# Proteins of whole-cell lysates and ER membranes immunoisolated via Elo3 or Rtn1 baits in Saccharomyces cerevisiae (rows 1–180 of 2163)

Budding yeast strains carrying an epitope-tagged ER membrane protein, either the fatty acid elongase Elo3 or the reticulon Rtn1, were grown in complete synthetic glucose medium. ER membranes were immunoisolated through each bait and compared with whole-cell lysates of the same strains. Using two unrelated baits tests whether the isolated membranes reflect the ER in general rather than a bait-specific subdomain.

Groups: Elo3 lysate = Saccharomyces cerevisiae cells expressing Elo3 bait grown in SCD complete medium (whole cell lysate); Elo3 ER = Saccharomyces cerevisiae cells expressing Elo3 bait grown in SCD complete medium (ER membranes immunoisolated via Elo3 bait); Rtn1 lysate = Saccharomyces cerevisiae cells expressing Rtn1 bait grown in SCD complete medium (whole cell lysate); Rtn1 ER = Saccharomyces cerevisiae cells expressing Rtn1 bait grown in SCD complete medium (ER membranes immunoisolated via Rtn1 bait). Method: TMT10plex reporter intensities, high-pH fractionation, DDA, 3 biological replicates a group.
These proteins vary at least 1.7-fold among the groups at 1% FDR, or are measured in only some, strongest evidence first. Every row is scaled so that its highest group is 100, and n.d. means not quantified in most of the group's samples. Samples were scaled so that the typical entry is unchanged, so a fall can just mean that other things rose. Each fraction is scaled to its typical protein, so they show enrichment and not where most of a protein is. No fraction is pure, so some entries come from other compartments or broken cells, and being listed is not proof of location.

- SBH2; Elo3 lysate = 1, Elo3 ER = 100, Rtn1 lysate = <1, Rtn1 ER = 67
- SOP4; Elo3 lysate = <1, Elo3 ER = 100, Rtn1 lysate = <1, Rtn1 ER = 78
- PBN1; Elo3 lysate = 2, Elo3 ER = 100, Rtn1 lysate = 1, Rtn1 ER = 86
- GPC1; Elo3 lysate = 2, Elo3 ER = 98, Rtn1 lysate = 2, Rtn1 ER = 100
- PEX31; Elo3 lysate = 2, Elo3 ER = 92, Rtn1 lysate = 2, Rtn1 ER = 100
- LIP1; Elo3 lysate = 2, Elo3 ER = 100, Rtn1 lysate = 2, Rtn1 ER = 67
- SRP102; Elo3 lysate = 2, Elo3 ER = 100, Rtn1 lysate = 2, Rtn1 ER = 88
- THR4; Elo3 lysate = 100, Elo3 ER = 2, Rtn1 lysate = 96, Rtn1 ER = 3
- PMT3; Elo3 lysate = 2, Elo3 ER = 100, Rtn1 lysate = 2, Rtn1 ER = 84
- GPI17; Elo3 lysate = 2, Elo3 ER = 100, Rtn1 lysate = 2, Rtn1 ER = 86
- SSH1; Elo3 lysate = 3, Elo3 ER = 100, Rtn1 lysate = 2, Rtn1 ER = 90
- YET3; Elo3 lysate = 3, Elo3 ER = 100, Rtn1 lysate = 2, Rtn1 ER = 98
- MCD4; Elo3 lysate = 2, Elo3 ER = 100, Rtn1 lysate = 1, Rtn1 ER = 87
- FAR10; Elo3 lysate = 2, Elo3 ER = 96, Rtn1 lysate = 3, Rtn1 ER = 100
- IST2; Elo3 lysate = 2, Elo3 ER = 84, Rtn1 lysate = 2, Rtn1 ER = 100
- PKR1; Elo3 lysate = 3, Elo3 ER = 100, Rtn1 lysate = 2, Rtn1 ER = 76
- EMC5; Elo3 lysate = 2, Elo3 ER = 100, Rtn1 lysate = 2, Rtn1 ER = 72
- ERG4; Elo3 lysate = 3, Elo3 ER = 100, Rtn1 lysate = 2, Rtn1 ER = 90
- LAG1; Elo3 lysate = 3, Elo3 ER = 100, Rtn1 lysate = 3, Rtn1 ER = 80
- GET1; Elo3 lysate = 2, Elo3 ER = 100, Rtn1 lysate = 2, Rtn1 ER = 93
- UIP3; Elo3 lysate = 2, Elo3 ER = 100, Rtn1 lysate = 3, Rtn1 ER = 87
- EMP24; Elo3 lysate = 3, Elo3 ER = 100, Rtn1 lysate = 3, Rtn1 ER = 90
- TED1; Elo3 lysate = 3, Elo3 ER = 100, Rtn1 lysate = 3, Rtn1 ER = 85
- PHO88; Elo3 lysate = 3, Elo3 ER = 100, Rtn1 lysate = 3, Rtn1 ER = 69
- SSS1; Elo3 lysate = 3, Elo3 ER = 100, Rtn1 lysate = 3, Rtn1 ER = 68
- MMM1; Elo3 lysate = 3, Elo3 ER = 98, Rtn1 lysate = 3, Rtn1 ER = 100
- SCS7; Elo3 lysate = 3, Elo3 ER = 100, Rtn1 lysate = 3, Rtn1 ER = 97
- RPS21A; Elo3 lysate = 100, Elo3 ER = <1, Rtn1 lysate = 96, Rtn1 ER = <1
- RTN1; Elo3 lysate = 3, Elo3 ER = 82, Rtn1 lysate = 3, Rtn1 ER = 100
- EMC4; Elo3 lysate = 3, Elo3 ER = 100, Rtn1 lysate = 3, Rtn1 ER = 84
- AVT4; Elo3 lysate = 3, Elo3 ER = 100, Rtn1 lysate = 3, Rtn1 ER = 68
- ERP3; Elo3 lysate = 3, Elo3 ER = 100, Rtn1 lysate = 3, Rtn1 ER = 92
- SEC63; Elo3 lysate = 3, Elo3 ER = 100, Rtn1 lysate = 3, Rtn1 ER = 93
- SEC66; Elo3 lysate = 3, Elo3 ER = 100, Rtn1 lysate = 3, Rtn1 ER = 81
- ILM1; Elo3 lysate = 3, Elo3 ER = 98, Rtn1 lysate = 3, Rtn1 ER = 100
- SEC72; Elo3 lysate = 3, Elo3 ER = 100, Rtn1 lysate = 3, Rtn1 ER = 88
- EPT1; Elo3 lysate = 3, Elo3 ER = 100, Rtn1 lysate = 3, Rtn1 ER = 91
- ALG7; Elo3 lysate = 2, Elo3 ER = 100, Rtn1 lysate = 3, Rtn1 ER = 83
- SBH1; Elo3 lysate = 2, Elo3 ER = 100, Rtn1 lysate = 2, Rtn1 ER = 63
- SEC12; Elo3 lysate = 3, Elo3 ER = 100, Rtn1 lysate = 3, Rtn1 ER = 91
- CNE1; Elo3 lysate = 3, Elo3 ER = 100, Rtn1 lysate = 3, Rtn1 ER = 92
- OST3; Elo3 lysate = 3, Elo3 ER = 100, Rtn1 lysate = 3, Rtn1 ER = 85
- CPT1; Elo3 lysate = 3, Elo3 ER = 100, Rtn1 lysate = 3, Rtn1 ER = 91
- SCS22; Elo3 lysate = 3, Elo3 ER = 98, Rtn1 lysate = 3, Rtn1 ER = 100
- PMT6; Elo3 lysate = 3, Elo3 ER = 100, Rtn1 lysate = 3, Rtn1 ER = 88
- CDS1; Elo3 lysate = 3, Elo3 ER = 100, Rtn1 lysate = 2, Rtn1 ER = 91
- ERG3; Elo3 lysate = 3, Elo3 ER = 100, Rtn1 lysate = 3, Rtn1 ER = 93
- RTN2; Elo3 lysate = 3, Elo3 ER = 75, Rtn1 lysate = 3, Rtn1 ER = 100
- PMT2; Elo3 lysate = 3, Elo3 ER = 100, Rtn1 lysate = 3, Rtn1 ER = 80
- STT3; Elo3 lysate = 3, Elo3 ER = 100, Rtn1 lysate = 3, Rtn1 ER = 94
- YJR015W; Elo3 lysate = 3, Elo3 ER = 97, Rtn1 lysate = 3, Rtn1 ER = 100
- SPC2; Elo3 lysate = 2, Elo3 ER = 100, Rtn1 lysate = 2, Rtn1 ER = 82
- ERJ5; Elo3 lysate = 3, Elo3 ER = 100, Rtn1 lysate = 3, Rtn1 ER = 94
- MPO1; Elo3 lysate = 3, Elo3 ER = 100, Rtn1 lysate = 3, Rtn1 ER = 86
- VMA3; Elo3 lysate = 4, Elo3 ER = 100, Rtn1 lysate = 3, Rtn1 ER = 73
- ARE2; Elo3 lysate = 3, Elo3 ER = 100, Rtn1 lysate = 2, Rtn1 ER = 90
- YET2; Elo3 lysate = 3, Elo3 ER = 100, Rtn1 lysate = 3, Rtn1 ER = 99
- OSM1; Elo3 lysate = 3, Elo3 ER = 100, Rtn1 lysate = 3, Rtn1 ER = 92
- PMT7; Elo3 lysate = 3, Elo3 ER = 100, Rtn1 lysate = 4, Rtn1 ER = 88
- YBR096W; Elo3 lysate = 4, Elo3 ER = 100, Rtn1 lysate = 3, Rtn1 ER = 96
- SHR3; Elo3 lysate = 3, Elo3 ER = 100, Rtn1 lysate = 3, Rtn1 ER = 80
- SCT1; Elo3 lysate = 3, Elo3 ER = 100, Rtn1 lysate = 4, Rtn1 ER = 98
- SPF1; Elo3 lysate = 4, Elo3 ER = 100, Rtn1 lysate = 3, Rtn1 ER = 90
- CYB5; Elo3 lysate = 3, Elo3 ER = 100, Rtn1 lysate = 3, Rtn1 ER = 85
- ERP5; Elo3 lysate = 3, Elo3 ER = 100, Rtn1 lysate = 3, Rtn1 ER = 88
- BIG1; Elo3 lysate = 3, Elo3 ER = 100, Rtn1 lysate = 4, Rtn1 ER = 87
- WBP1; Elo3 lysate = 3, Elo3 ER = 100, Rtn1 lysate = 3, Rtn1 ER = 88
- TYW1; Elo3 lysate = 4, Elo3 ER = 90, Rtn1 lysate = 3, Rtn1 ER = 100
- HRD3; Elo3 lysate = 3, Elo3 ER = 100, Rtn1 lysate = 3, Rtn1 ER = 100
- YDL180W; Elo3 lysate = 3, Elo3 ER = 100, Rtn1 lysate = 3, Rtn1 ER = 81
- LCB1; Elo3 lysate = 3, Elo3 ER = 93, Rtn1 lysate = 4, Rtn1 ER = 100
- TSC13; Elo3 lysate = 4, Elo3 ER = 100, Rtn1 lysate = 4, Rtn1 ER = 86
- CAN1; Elo3 lysate = 4, Elo3 ER = 100, Rtn1 lysate = 4, Rtn1 ER = 96
- SEC62; Elo3 lysate = 4, Elo3 ER = 100, Rtn1 lysate = 4, Rtn1 ER = 94
- INP54; Elo3 lysate = 4, Elo3 ER = 100, Rtn1 lysate = 4, Rtn1 ER = 93
- GPT2; Elo3 lysate = 4, Elo3 ER = 100, Rtn1 lysate = 4, Rtn1 ER = 89
- HRD1; Elo3 lysate = 4, Elo3 ER = 98, Rtn1 lysate = 4, Rtn1 ER = 100
- PBR1; Elo3 lysate = 4, Elo3 ER = 100, Rtn1 lysate = 4, Rtn1 ER = 98
- LCB3; Elo3 lysate = 3, Elo3 ER = 98, Rtn1 lysate = 3, Rtn1 ER = 100
- USE1; Elo3 lysate = 4, Elo3 ER = 95, Rtn1 lysate = 4, Rtn1 ER = 100
- CTR1; Elo3 lysate = 3, Elo3 ER = 100, Rtn1 lysate = 3, Rtn1 ER = 80
- SCS2; Elo3 lysate = 4, Elo3 ER = 100, Rtn1 lysate = 4, Rtn1 ER = 99
- OST5; Elo3 lysate = 3, Elo3 ER = 100, Rtn1 lysate = 4, Rtn1 ER = 88
- GPI12; Elo3 lysate = 4, Elo3 ER = 100, Rtn1 lysate = 4, Rtn1 ER = 89
- YNR021W; Elo3 lysate = 4, Elo3 ER = 100, Rtn1 lysate = 4, Rtn1 ER = 87
- CSI2; Elo3 lysate = 3, Elo3 ER = 93, Rtn1 lysate = 2, Rtn1 ER = 100
- LNP1; Elo3 lysate = 4, Elo3 ER = 92, Rtn1 lysate = 4, Rtn1 ER = 100
- MST28; Elo3 lysate = 4, Elo3 ER = 100, Rtn1 lysate = 4, Rtn1 ER = 93
- YET1; Elo3 lysate = 4, Elo3 ER = 100, Rtn1 lysate = 4, Rtn1 ER = 93
- SLC1; Elo3 lysate = 4, Elo3 ER = 100, Rtn1 lysate = 3, Rtn1 ER = 93
- UBX2; Elo3 lysate = 4, Elo3 ER = 98, Rtn1 lysate = 4, Rtn1 ER = 100
- NVJ2; Elo3 lysate = 3, Elo3 ER = 89, Rtn1 lysate = 4, Rtn1 ER = 100
- SEY1; Elo3 lysate = 3, Elo3 ER = 90, Rtn1 lysate = 4, Rtn1 ER = 100
- YNR048W; Elo3 lysate = 3, Elo3 ER = 98, Rtn1 lysate = 4, Rtn1 ER = 100
- YOP1; Elo3 lysate = 4, Elo3 ER = 88, Rtn1 lysate = 4, Rtn1 ER = 100
- SUR2; Elo3 lysate = 4, Elo3 ER = 100, Rtn1 lysate = 4, Rtn1 ER = 90
- ELO3; Elo3 lysate = 4, Elo3 ER = 100, Rtn1 lysate = 3, Rtn1 ER = 56
- FRT1; Elo3 lysate = 4, Elo3 ER = 90, Rtn1 lysate = 4, Rtn1 ER = 100
- EXP1; Elo3 lysate = 4, Elo3 ER = 100, Rtn1 lysate = 4, Rtn1 ER = 86
- NEM1; Elo3 lysate = 4, Elo3 ER = 95, Rtn1 lysate = 4, Rtn1 ER = 100
- OLE1; Elo3 lysate = 4, Elo3 ER = 100, Rtn1 lysate = 4, Rtn1 ER = 96
- ERV29; Elo3 lysate = 4, Elo3 ER = 100, Rtn1 lysate = 4, Rtn1 ER = 99
- FMP27; Elo3 lysate = 3, Elo3 ER = 88, Rtn1 lysate = 4, Rtn1 ER = 100
- YND1; Elo3 lysate = 3, Elo3 ER = 100, Rtn1 lysate = 3, Rtn1 ER = 89
- PGA3; Elo3 lysate = 3, Elo3 ER = 100, Rtn1 lysate = 4, Rtn1 ER = 89
- TPI1; Elo3 lysate = 100, Elo3 ER = 4, Rtn1 lysate = 94, Rtn1 ER = 4
- SVP26; Elo3 lysate = 4, Elo3 ER = 100, Rtn1 lysate = 4, Rtn1 ER = 92
- ALG12; Elo3 lysate = 4, Elo3 ER = 100, Rtn1 lysate = 3, Rtn1 ER = 83
- PEX30; Elo3 lysate = 4, Elo3 ER = 80, Rtn1 lysate = 4, Rtn1 ER = 100
- SMF1; Elo3 lysate = 4, Elo3 ER = 100, Rtn1 lysate = 4, Rtn1 ER = 95
- BAP3; Elo3 lysate = 4, Elo3 ER = 100, Rtn1 lysate = 4, Rtn1 ER = 85
- FCY2; Elo3 lysate = 3, Elo3 ER = 100, Rtn1 lysate = 4, Rtn1 ER = 93
- YDR476C; Elo3 lysate = 4, Elo3 ER = 100, Rtn1 lysate = 3, Rtn1 ER = 80
- EMC10; Elo3 lysate = 4, Elo3 ER = 100, Rtn1 lysate = 4, Rtn1 ER = 87
- GSF2; Elo3 lysate = 4, Elo3 ER = 100, Rtn1 lysate = 4, Rtn1 ER = 93
- ALG11; Elo3 lysate = 4, Elo3 ER = 100, Rtn1 lysate = 4, Rtn1 ER = 99
- SWP1; Elo3 lysate = 4, Elo3 ER = 100, Rtn1 lysate = 4, Rtn1 ER = 88
- LAC1; Elo3 lysate = 4, Elo3 ER = 100, Rtn1 lysate = 4, Rtn1 ER = 81
- CHO2; Elo3 lysate = 4, Elo3 ER = 100, Rtn1 lysate = 4, Rtn1 ER = 98
- EMA19; Elo3 lysate = 3, Elo3 ER = 100, Rtn1 lysate = 3, Rtn1 ER = 70
- TCB2; Elo3 lysate = 3, Elo3 ER = 87, Rtn1 lysate = 4, Rtn1 ER = 100
- ERV46; Elo3 lysate = 4, Elo3 ER = 100, Rtn1 lysate = 4, Rtn1 ER = 99
- YUR1; Elo3 lysate = 4, Elo3 ER = 100, Rtn1 lysate = 4, Rtn1 ER = 92
- ERP2; Elo3 lysate = 4, Elo3 ER = 100, Rtn1 lysate = 4, Rtn1 ER = 88
- ERV41; Elo3 lysate = 4, Elo3 ER = 100, Rtn1 lysate = 4, Rtn1 ER = 88
- YPT11; Elo3 lysate = 4, Elo3 ER = 100, Rtn1 lysate = 5, Rtn1 ER = 96
- NHP6B; Elo3 lysate = 100, Elo3 ER = 5, Rtn1 lysate = 98, Rtn1 ER = 4
- ERP6; Elo3 lysate = 4, Elo3 ER = 100, Rtn1 lysate = 4, Rtn1 ER = 88
- DFG10; Elo3 lysate = 4, Elo3 ER = 100, Rtn1 lysate = 4, Rtn1 ER = 89
- GTT3; Elo3 lysate = 4, Elo3 ER = 100, Rtn1 lysate = 4, Rtn1 ER = 51
- LAM5; Elo3 lysate = 4, Elo3 ER = 94, Rtn1 lysate = 4, Rtn1 ER = 100
- PMT1; Elo3 lysate = 4, Elo3 ER = 100, Rtn1 lysate = 4, Rtn1 ER = 91
- ALG9; Elo3 lysate = 4, Elo3 ER = 100, Rtn1 lysate = 4, Rtn1 ER = 80
- GPI13; Elo3 lysate = 4, Elo3 ER = 100, Rtn1 lysate = 4, Rtn1 ER = 91
- EMC1; Elo3 lysate = 4, Elo3 ER = 100, Rtn1 lysate = 4, Rtn1 ER = 85
- DPM1; Elo3 lysate = 4, Elo3 ER = 81, Rtn1 lysate = 4, Rtn1 ER = 100
- AIM14; Elo3 lysate = 4, Elo3 ER = 100, Rtn1 lysate = 4, Rtn1 ER = 86
- YKL018C-A; Elo3 lysate = 4, Elo3 ER = 94, Rtn1 lysate = 4, Rtn1 ER = 100
- NSG2; Elo3 lysate = 4, Elo3 ER = 100, Rtn1 lysate = 5, Rtn1 ER = 86
- NHP6A; Elo3 lysate = 100, Elo3 ER = 3, Rtn1 lysate = 97, Rtn1 ER = 3
- YMR209C; Elo3 lysate = 4, Elo3 ER = 100, Rtn1 lysate = 4, Rtn1 ER = 92
- LCB2; Elo3 lysate = 4, Elo3 ER = 96, Rtn1 lysate = 4, Rtn1 ER = 100
- IFA38; Elo3 lysate = 3, Elo3 ER = 100, Rtn1 lysate = 4, Rtn1 ER = 79
- HLJ1; Elo3 lysate = 5, Elo3 ER = 100, Rtn1 lysate = 4, Rtn1 ER = 81
- NNF2; Elo3 lysate = 4, Elo3 ER = 93, Rtn1 lysate = 4, Rtn1 ER = 100
- SEC61; Elo3 lysate = 4, Elo3 ER = 100, Rtn1 lysate = 4, Rtn1 ER = 88
- TPN1; Elo3 lysate = 5, Elo3 ER = 100, Rtn1 lysate = 4, Rtn1 ER = 100
- CWH43; Elo3 lysate = 4, Elo3 ER = 100, Rtn1 lysate = 4, Rtn1 ER = 81
- RFT1; Elo3 lysate = 3, Elo3 ER = 100, Rtn1 lysate = 3, Rtn1 ER = 95
- ARE1; Elo3 lysate = 5, Elo3 ER = 100, Rtn1 lysate = 5, Rtn1 ER = 95
- YCL012C; Elo3 lysate = 6, Elo3 ER = 100, Rtn1 lysate = 4, Rtn1 ER = 99
- MNT3; Elo3 lysate = 4, Elo3 ER = 100, Rtn1 lysate = 5, Rtn1 ER = 96
- ALG8; Elo3 lysate = 5, Elo3 ER = 100, Rtn1 lysate = 5, Rtn1 ER = 87
- ALG3; Elo3 lysate = 4, Elo3 ER = 100, Rtn1 lysate = 5, Rtn1 ER = 90
- NVJ1; Elo3 lysate = 5, Elo3 ER = 100, Rtn1 lysate = 5, Rtn1 ER = 73
- YKL100C; Elo3 lysate = 5, Elo3 ER = 100, Rtn1 lysate = 5, Rtn1 ER = 49
- ASI1; Elo3 lysate = 4, Elo3 ER = 100, Rtn1 lysate = 5, Rtn1 ER = 50
- YGL140C; Elo3 lysate = 5, Elo3 ER = 95, Rtn1 lysate = 5, Rtn1 ER = 100
- HMG2; Elo3 lysate = 5, Elo3 ER = 100, Rtn1 lysate = 5, Rtn1 ER = 63
- ALG2; Elo3 lysate = 4, Elo3 ER = 100, Rtn1 lysate = 4, Rtn1 ER = 92
- TCB3; Elo3 lysate = 5, Elo3 ER = 84, Rtn1 lysate = 4, Rtn1 ER = 100
- GPI10; Elo3 lysate = 3, Elo3 ER = 100, Rtn1 lysate = 4, Rtn1 ER = 76
- NUR1; Elo3 lysate = 5, Elo3 ER = 100, Rtn1 lysate = 5, Rtn1 ER = 62
- SIP3; Elo3 lysate = 4, Elo3 ER = 89, Rtn1 lysate = 4, Rtn1 ER = 100
- PEX29; Elo3 lysate = 5, Elo3 ER = 77, Rtn1 lysate = 5, Rtn1 ER = 100
- EMC3; Elo3 lysate = 5, Elo3 ER = 100, Rtn1 lysate = 5, Rtn1 ER = 84
- KTR6; Elo3 lysate = 4, Elo3 ER = 100, Rtn1 lysate = 5, Rtn1 ER = 85
- SUR1; Elo3 lysate = 3, Elo3 ER = 100, Rtn1 lysate = 4, Rtn1 ER = 85
- SPO7; Elo3 lysate = 5, Elo3 ER = 100, Rtn1 lysate = 5, Rtn1 ER = 99
- ALE1; Elo3 lysate = 5, Elo3 ER = 100, Rtn1 lysate = 5, Rtn1 ER = 97
- TRR1; Elo3 lysate = 100, Elo3 ER = 5, Rtn1 lysate = 94, Rtn1 ER = 6
- CST26; Elo3 lysate = 4, Elo3 ER = 100, Rtn1 lysate = 4, Rtn1 ER = 99
- SNL1; Elo3 lysate = 5, Elo3 ER = 100, Rtn1 lysate = 5, Rtn1 ER = 81
- MNN9; Elo3 lysate = 5, Elo3 ER = 100, Rtn1 lysate = 5, Rtn1 ER = 92
- NTE1; Elo3 lysate = 5, Elo3 ER = 97, Rtn1 lysate = 5, Rtn1 ER = 100
- FLC1; Elo3 lysate = 5, Elo3 ER = 100, Rtn1 lysate = 5, Rtn1 ER = 92
- YEL043W; Elo3 lysate = 3, Elo3 ER = 90, Rtn1 lysate = 5, Rtn1 ER = 100
- MNR2; Elo3 lysate = 5, Elo3 ER = 100, Rtn1 lysate = 5, Rtn1 ER = 92
- SEC20; Elo3 lysate = 5, Elo3 ER = 98, Rtn1 lysate = 5, Rtn1 ER = 100
- DFM1; Elo3 lysate = 5, Elo3 ER = 100, Rtn1 lysate = 5, Rtn1 ER = 96

Translocon subunits (SSS1, SBH2, SSH1), GPI-anchor machinery (GPI17, MCD4, PBN1), ceramide synthase subunits (LAG1, LIP1) and ER membrane protein complex subunits peak in the isolates from both baits, while cytosolic or nuclear proteins such as THR4, RPS21A and SMB1 peak in the lysates. Some mitochondrial proteins, such as QCR7 and CTP1, are also higher in the isolates than in lysates, so the preparations carry some mitochondrial membrane, possibly reflecting ER–mitochondria contacts.